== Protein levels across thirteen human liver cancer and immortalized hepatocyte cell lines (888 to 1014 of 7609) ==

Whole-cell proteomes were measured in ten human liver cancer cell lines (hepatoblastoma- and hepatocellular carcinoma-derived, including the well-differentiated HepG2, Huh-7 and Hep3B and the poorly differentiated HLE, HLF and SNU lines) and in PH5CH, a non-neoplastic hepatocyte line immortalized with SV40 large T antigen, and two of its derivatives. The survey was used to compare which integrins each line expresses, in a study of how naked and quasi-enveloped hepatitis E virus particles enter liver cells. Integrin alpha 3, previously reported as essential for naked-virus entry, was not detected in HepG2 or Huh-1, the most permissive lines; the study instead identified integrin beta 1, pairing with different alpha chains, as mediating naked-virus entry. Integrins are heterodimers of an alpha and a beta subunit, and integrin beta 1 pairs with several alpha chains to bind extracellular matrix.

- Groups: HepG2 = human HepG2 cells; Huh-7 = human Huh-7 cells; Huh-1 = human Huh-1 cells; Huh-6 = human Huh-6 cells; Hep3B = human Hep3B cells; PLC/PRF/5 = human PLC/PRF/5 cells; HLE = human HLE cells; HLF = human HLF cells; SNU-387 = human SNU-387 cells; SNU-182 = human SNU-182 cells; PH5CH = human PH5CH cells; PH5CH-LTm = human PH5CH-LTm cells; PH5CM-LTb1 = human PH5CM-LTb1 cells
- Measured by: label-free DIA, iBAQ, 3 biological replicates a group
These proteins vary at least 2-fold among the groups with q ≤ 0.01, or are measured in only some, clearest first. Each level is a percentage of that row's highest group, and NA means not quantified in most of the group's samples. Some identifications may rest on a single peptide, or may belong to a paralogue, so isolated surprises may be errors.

gene,name,HepG2,Huh-7,Huh-1,Huh-6,Hep3B,PLC/PRF/5,HLE,HLF,SNU-387,SNU-182,PH5CH,PH5CH-LTm,PH5CM-LTb1
TGFBR3,Transforming growth factor beta receptor type 3,100,32,15,5,NA,40,1,NA,NA,NA,NA,5,16
MSTO1,Protein misato homolog 1,26,39,68,54,23,100,64,64,54,12,22,19,21
ABHD14B,Putative protein-lysine deacylase ABHD14B,94,20,100,41,23,74,38,45,45,31,24,13,14
CLN3,Battenin,48,37,50,24,100,54,42,37,13,3,37,9,6
DOCK6,Dedicator of cytokinesis protein 6,90,95,62,40,42,80,NA,NA,6,100,54,30,41
THBS4,Thrombospondin-4,51,76,18,39,48,2,16,13,100,25,65,52,73
NAALAD2,N-acetylated-alpha-linked acidic dipeptidase 2,3,11,NA,100,8,NA,2,2,NA,NA,NA,NA,NA
CD109,CD109 antigen,10,2,2,6,2,100,51,43,22,NA,23,9,13
QPCTL,Glutaminyl-peptide cyclotransferase-like protein,68,29,22,19,27,100,32,32,53,36,17,19,7
SLC7A5,Large neutral amino acids transporter small subunit 1,49,32,10,13,18,23,12,11,26,56,62,100,94
SHPK,Sedoheptulokinase,86,NA,55,66,100,22,20,18,46,9,41,39,39
SLC5A6,Sodium-dependent multivitamin transporter,77,37,100,54,40,47,27,31,5,40,21,20,16
PLBD1,Phospholipase B-like 1,NA,54,NA,10,2,100,47,38,7,NA,NA,NA,NA
FRAS1,Extracellular matrix organizing protein FRAS1,74,67,14,82,100,54,11,12,19,24,13,15,20
DCXR,L-xylulose reductase,100,17,22,12,14,6,5,7,18,14,7,6,7
AGPAT3,1-acyl-sn-glycerol-3-phosphate acyltransferase gamma,76,17,22,75,79,100,4,8,65,61,21,13,9
PNPLA4,Patatin-like phospholipase domain-containing protein 4,45,29,5,100,16,39,NA,NA,NA,33,15,7,14
RRM1,Ribonucleoside-diphosphate reductase large subunit,25,27,41,34,82,18,65,67,16,29,73,89,100
CDH1,Cadherin-1,13,44,31,87,71,100,2,NA,3,11,19,5,4
UFL1,E3 UFM1-protein ligase 1,63,53,51,32,47,100,40,40,100,50,20,19,16
ECE1,Endothelin-converting enzyme 1,5,28,3,24,5,6,19,32,100,24,24,16,14
CHKB,Choline/ethanolamine kinase,39,48,3,20,100,55,47,52,20,15,20,7,NA
TNFAIP2,Tumor necrosis factor alpha-induced protein 2,<1,7,2,NA,19,100,5,35,60,53,24,20,28
CLMN,Calmin,59,3,38,4,100,5,55,95,59,30,69,73,67
CYBA,Cytochrome b-245 light chain,41,24,42,NA,3,100,<1,NA,NA,<1,18,10,18
SOD2,"Superoxide dismutase [Mn], mitochondrial",64,23,37,8,45,100,9,14,58,18,16,32,24
SIRT6,NAD-dependent protein deacylase sirtuin-6,10,14,100,14,14,17,6,9,5,<1,3,NA,<1
TACC2,Transforming acidic coiled-coil-containing protein 2,21,16,65,41,12,100,35,35,41,6,30,31,33
NUSAP1,Nucleolar and spindle-associated protein 1,8,40,27,10,60,30,37,33,28,5,63,83,100
SLIT1,Slit homolog 1 protein,6,17,6,8,5,10,7,6,100,21,11,16,11
FGL1,Fibrinogen-like protein 1,56,1,100,NA,35,6,NA,NA,NA,NA,NA,NA,NA
PRPSAP2,Phosphoribosyl pyrophosphate synthase-associated protein 2,13,13,29,17,16,18,23,28,9,100,13,7,11
FBXO22,F-box only protein 22,100,42,93,87,26,13,30,34,22,26,31,27,34
MTUS1,Microtubule-associated tumor suppressor 1,28,28,20,1,5,100,NA,NA,5,NA,2,3,4
ABCC3,ATP-binding cassette sub-family C member 3,44,4,51,5,8,7,5,7,100,9,7,3,4
STXBP5,Syntaxin-binding protein 5,10,41,19,12,12,58,11,13,81,100,9,7,11
NEDD4L,E3 ubiquitin-protein ligase NEDD4-like,28,51,38,81,55,37,100,63,14,7,70,90,98
NIT1,Deaminated glutathione amidase,34,31,54,42,26,100,55,79,19,19,15,9,13
MAP7D1,MAP7 domain-containing protein 1,13,17,11,24,19,19,100,89,88,51,79,88,79
DYNC2H1,Cytoplasmic dynein 2 heavy chain 1,4,7,NA,21,7,46,94,82,5,100,49,12,10
RBPMS2,RNA-binding protein with multiple splicing 2,NA,24,NA,100,23,8,NA,NA,NA,6,12,8,7
SLC27A3,Long-chain fatty acid transport protein 3,10,37,46,72,100,NA,NA,NA,32,68,1,NA,5
RILP,Rab-interacting lysosomal protein,47,10,95,100,26,NA,30,33,24,NA,5,NA,<1
LACTB2,Endoribonuclease LACTB2,31,65,100,57,36,38,32,25,9,23,44,53,66
ATAD3B,ATPase family AAA domain-containing protein 3B,31,48,37,98,10,100,43,34,19,25,27,18,24
TIMELESS,Protein timeless homolog,38,38,88,73,82,38,100,95,9,15,38,36,37
CROT,Peroxisomal carnitine O-octanoyltransferase,20,30,100,10,19,48,14,14,41,7,12,16,14
CLUH,Clustered mitochondria protein homolog,48,42,100,88,36,41,45,60,14,11,59,69,74
SRR,Serine racemase,24,39,9,56,5,14,78,72,100,54,64,60,53
MSRB3,Methionine-R-sulfoxide reductase B3,9,23,24,4,6,46,65,66,100,38,28,27,40
PLS1,Plastin-1,23,30,97,17,53,100,59,32,9,7,48,41,58
CUEDC1,CUE domain-containing protein 1,2,5,5,9,9,4,39,42,100,26,24,21,20
AIFM2,Ferroptosis suppressor protein 1,100,14,43,87,41,33,3,10,18,7,33,21,26
TPP1,Tripeptidyl-peptidase 1,100,29,53,37,79,82,29,35,46,54,21,6,7
AGT,Angiotensinogen,60,29,19,9,43,100,NA,NA,NA,NA,NA,NA,NA
GPAT3,Glycerol-3-phosphate acyltransferase 3,20,4,100,33,9,61,13,13,10,1,4,NA,3
FOXC2,Forkhead box protein C2,1,NA,NA,2,NA,NA,19,27,NA,9,50,70,100
FMNL3,Formin-like protein 3,3,4,12,NA,6,NA,69,100,67,17,35,99,57
NIBAN1,Protein Niban 1,3,2,<1,NA,NA,<1,30,37,100,3,1,3,2
RAB27A,Ras-related protein Rab-27A,16,22,41,14,19,17,6,9,100,20,41,25,19
HPF1,Histone PARylation factor 1,23,42,24,34,23,37,76,100,25,8,31,41,39
FGF2,Fibroblast growth factor 2,NA,NA,7,8,NA,NA,99,78,11,100,21,28,23
DDX43,Probable ATP-dependent RNA helicase DDX43,5,10,NA,5,12,100,NA,NA,3,20,20,12,11
SULT1E1,Sulfotransferase 1E1,13,4,100,NA,32,54,<1,NA,NA,8,NA,<1,NA
P3H1,Prolyl 3-hydroxylase 1,32,24,21,35,12,65,28,33,100,75,23,28,26
TMA16,Translation machinery-associated protein 16,37,26,43,41,16,27,87,100,7,16,42,18,22
ALCAM,CD166 antigen,7,18,6,NA,35,51,44,21,37,46,72,78,100
RPS4Y1,"Small ribosomal subunit protein eS4, Y isoform 1",100,1,17,12,1,2,2,1,<1,19,4,NA,NA
COL4A1,Collagen alpha-1(IV) chain,2,2,<1,21,1,3,4,17,7,100,14,14,22
CAMKK1,Calcium/calmodulin-dependent protein kinase kinase 1,<1,8,10,12,18,14,11,22,100,56,45,5,39
ARSA,Arylsulfatase A,53,44,21,33,18,33,18,23,100,5,14,3,4
ECI2,Enoyl-CoA delta isomerase 2,91,21,20,11,44,100,38,46,40,23,22,21,19
SNX9,Sorting nexin-9,37,45,23,37,16,66,75,58,100,90,17,14,13
ACTL6A,Actin-like protein 6A,52,75,49,52,100,14,49,47,50,49,64,59,50
BGN,Biglycan,NA,14,NA,50,50,NA,3,NA,NA,89,100,45,14
LMNB2,Lamin-B2,36,28,24,17,56,15,42,39,100,14,39,54,61
PIPOX,Peroxisomal sarcosine oxidase,100,NA,NA,48,NA,NA,NA,<1,NA,NA,NA,NA,NA
DTD2,D-aminoacyl-tRNA deacylase 2,55,100,5,NA,31,6,13,8,4,29,7,6,<1
CASP1,Caspase-1,3,NA,NA,NA,NA,NA,NA,NA,100,21,11,25,26
OSBPL3,Oxysterol-binding protein-related protein 3,25,26,25,43,50,8,8,10,100,19,16,14,13
PLEKHA2,Pleckstrin homology domain-containing family A member 2,6,6,NA,NA,7,2,69,100,32,37,75,62,61
SSH3,Protein phosphatase Slingshot homolog 3,19,40,16,12,87,80,14,NA,100,15,34,24,25
SCRN1,Secernin-1,52,42,25,63,74,68,NA,NA,21,100,65,73,63
AKAP1,"A-kinase anchor protein 1, mitochondrial",100,68,62,48,32,38,19,14,17,10,22,25,24
ADD3,Gamma-adducin,38,76,43,100,41,42,11,13,77,34,25,27,28
SLC27A2,Long-chain fatty acid transport protein 2,100,1,67,93,54,15,NA,NA,NA,8,NA,NA,NA
CYP1B1,Cytochrome P450 1B1,5,5,6,3,4,5,14,42,100,40,6,4,4
TSPO,Translocator protein,NA,4,48,NA,7,23,29,26,100,7,48,32,39
NID1,Nidogen-1,23,32,12,100,31,11,4,6,NA,14,7,4,6
DUT,"Deoxyuridine 5'-triphosphate nucleotidohydrolase, mitochondrial",11,9,30,13,11,17,91,50,15,10,80,98,100
CCDC80,Coiled-coil domain-containing protein 80,NA,NA,NA,NA,3,NA,9,7,94,100,40,76,52
AGPAT2,1-acyl-sn-glycerol-3-phosphate acyltransferase beta,4,58,100,32,54,31,NA,6,19,33,30,NA,NA
TACC3,Transforming acidic coiled-coil-containing protein 3,9,58,39,85,100,20,93,77,16,25,97,61,53
GGCX,Vitamin K-dependent gamma-carboxylase,73,98,29,59,100,62,44,43,45,27,19,11,14
TNIK,TRAF2 and NCK-interacting protein kinase,3,83,4,100,80,32,19,31,31,32,15,6,7
PGPEP1,Pyroglutamyl-peptidase 1,56,40,38,18,100,89,6,12,12,18,3,NA,3
SORBS3,Vinexin,100,87,28,60,64,13,96,94,78,32,55,41,60
FOSL1,Fos-related antigen 1,2,NA,NA,43,NA,NA,91,71,61,NA,100,98,94
ATG7,Ubiquitin-like modifier-activating enzyme ATG7,10,12,28,10,25,7,23,21,100,32,20,19,15
TOM1L1,TOM1-like protein 1,44,17,67,35,70,60,65,66,100,4,34,28,33
PLEKHA5,Pleckstrin homology domain-containing family A member 5,14,52,10,80,54,100,27,21,42,NA,18,13,17
TALDO1,Transaldolase,28,19,100,38,21,19,17,19,43,15,19,24,22
RBM47,RNA-binding protein 47,10,44,100,52,47,71,9,1,7,4,2,1,2
CRYZ,Quinone oxidoreductase,52,54,54,35,19,100,41,33,23,11,16,22,23
APOBEC3B,DNA dC->dU-editing enzyme APOBEC-3B,9,3,52,63,NA,18,2,14,2,5,85,99,100
ACO1,Cytoplasmic aconitate hydratase,31,28,61,33,32,100,20,18,50,17,64,66,61
PCCB,"Propionyl-CoA carboxylase beta chain, mitochondrial",100,33,30,26,41,66,7,8,41,21,15,20,23
H6PD,GDH/6PGL endoplasmic bifunctional protein,23,10,8,8,17,17,8,13,100,24,7,5,2
GNG12,Guanine nucleotide-binding protein G(I)/G(S)/G(O) subunit gamma-12,NA,13,30,19,11,NA,55,68,77,100,68,31,28
NDUFA7,NADH dehydrogenase [ubiquinone] 1 alpha subcomplex subunit 7,100,47,33,36,15,64,22,24,28,41,23,6,2
USP3,Ubiquitin carboxyl-terminal hydrolase 3,27,22,100,28,33,43,13,16,2,10,12,10,8
TAOK3,Serine/threonine-protein kinase TAO3,21,20,100,17,28,96,28,39,61,5,16,19,16
ACSL4,Long-chain-fatty-acid--CoA ligase 4,65,66,43,15,55,100,32,25,23,27,23,21,19
TCEAL3,Transcription elongation factor A protein-like 3,NA,<1,NA,NA,3,23,NA,NA,52,NA,100,52,68
CPPED1,Serine/threonine-protein phosphatase CPPED1,100,15,32,38,65,20,3,13,12,NA,9,16,13
TPX2,Targeting protein for Xklp2,23,74,46,97,90,27,87,93,43,17,80,84,100
FECH,"Ferrochelatase, mitochondrial",44,28,100,18,11,54,38,40,54,46,50,37,42
SHTN1,Shootin-1,35,43,100,59,21,55,15,9,43,23,17,10,17
ESF1,ESF1 homolog,89,59,65,100,29,38,60,55,11,30,37,30,31
RNF213,E3 ubiquitin-protein ligase RNF213,31,10,100,13,10,17,35,23,39,10,9,11,5
SLC20A1,Sodium-dependent phosphate transporter 1,24,55,1,78,19,19,34,34,35,35,78,100,88
NRP1,Neuropilin-1,9,44,33,18,22,64,10,10,100,2,39,31,12
CENPU,Centromere protein U,19,16,19,42,30,6,59,54,25,4,70,82,100
GALNT1,Polypeptide N-acetylgalactosaminyltransferase 1,48,70,23,18,100,39,18,31,19,78,24,7,5
FBLIM1,Filamin-binding LIM protein 1,20,90,40,75,100,29,27,12,4,64,48,33,27
BUB1B,Mitotic checkpoint serine/threonine-protein kinase BUB1 beta,14,35,66,35,100,28,37,29,7,14,84,84,98
SLC38A1,Sodium-coupled neutral amino acid symporter 1,26,45,15,20,38,49,25,22,NA,3,51,73,100